Fecal bile acid profiles of human centenarians, their relatives, elderly adults and young adults

Stool was collected from healthy people in four groups: centenarians over 100 years old, their direct descendants and siblings, elderly adults aged 85 to 89, and young adults aged 21 to 55. Forty-eight bile acids were quantified by targeted LC-MS/MS. Primary bile acids such as cholic and chenodeoxycholic acid are made in the liver and secreted conjugated to taurine or glycine. Gut bacteria deconjugate them and convert them into secondary forms, including deoxycholic and lithocholic acid and their iso-, oxo- and allo- variants.

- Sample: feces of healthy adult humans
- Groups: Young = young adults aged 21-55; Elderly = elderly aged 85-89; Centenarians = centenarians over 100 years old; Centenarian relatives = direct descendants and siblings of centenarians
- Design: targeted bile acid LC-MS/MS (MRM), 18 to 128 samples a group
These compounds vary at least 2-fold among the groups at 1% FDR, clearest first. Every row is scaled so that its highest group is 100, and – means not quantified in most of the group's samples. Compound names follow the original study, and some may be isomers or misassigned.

- Isoallolithocholic acid: Young = 4, Elderly = 26, Centenarians = 100, Centenarian relatives = 11
- Taurochenodeoxycholic acid: Young = 100, Elderly = 54, Centenarians = 14, Centenarian relatives = 70
- 3-Oxocholic acid: Young = 20, Elderly = 5, Centenarians = 3, Centenarian relatives = 100
- Cholic acid: Young = 100, Elderly = 22, Centenarians = 7, Centenarian relatives = 100
- Taurocholic acid: Young = 96, Elderly = 54, Centenarians = 14, Centenarian relatives = 100
- Ursocholic acid: Young = 100, Elderly = 6, Centenarians = 4, Centenarian relatives = 38
- Cholic acid 3-sulfate: Young = 100, Elderly = 60, Centenarians = 3, Centenarian relatives = 62
- Ursodeoxycholic acid: Young = 100, Elderly = 11, Centenarians = 6, Centenarian relatives = 34
- Chenodeoxycholic acid: Young = 100, Elderly = 31, Centenarians = 14, Centenarian relatives = 53
- Hyocholic acid: Young = 100, Elderly = 22, Centenarians = 13, Centenarian relatives = 57
- Glycocholic acid: Young = 100, Elderly = 67, Centenarians = 25, Centenarian relatives = 89
- 7-Oxocholic acid: Young = 100, Elderly = 23, Centenarians = 13, Centenarian relatives = 86
- 7-Oxochenodeoxycholic acid: Young = 68, Elderly = 14, Centenarians = 15, Centenarian relatives = 100
- Isocholic acid: Young = 100, Elderly = 35, Centenarians = 11, Centenarian relatives = 82
- Tauroursodeoxycholic acid: Young = 100, Elderly = 43, Centenarians = 21, Centenarian relatives = 46
- Taurodeoxycholic acid: Young = 100, Elderly = 50, Centenarians = 27, Centenarian relatives = 45
- 3-Oxolithocholic acid: Young = 32, Elderly = 53, Centenarians = 100, Centenarian relatives = 34
- Isolithocholic acid: Young = 38, Elderly = 55, Centenarians = 100, Centenarian relatives = 36
- Glycochenodeoxycholic acid: Young = 100, Elderly = 94, Centenarians = 40, Centenarian relatives = 78
- Lithocholic acid: Young = 52, Elderly = 67, Centenarians = 100, Centenarian relatives = 42
- Isochenodeoxycholic acid: Young = 100, Elderly = 43, Centenarians = 50, Centenarian relatives = 70
- 3-Oxo-4-lithocholenic acid: Young = 43, Elderly = 74, Centenarians = 100, Centenarian relatives = 42
- 3-Oxochenodeoxycholic acid: Young = 100, Elderly = 44, Centenarians = 54, Centenarian relatives = 65

Lithocholic acid and its bacterial derivatives isoallolithocholic, isolithocholic and 3-oxolithocholic acid are highest in centenarians. Most primary bile acids and their taurine and glycine conjugates are highest in young adults, and so are ursodeoxycholic and ursocholic acid. Cholic acid is equally high, and taurocholic acid slightly higher, in the centenarians' relatives, and 3-oxocholic acid peaks in the relatives. Fecal bile acids vary widely between people with diet, medication and microbiota, so group patterns are averages over very heterogeneous individuals.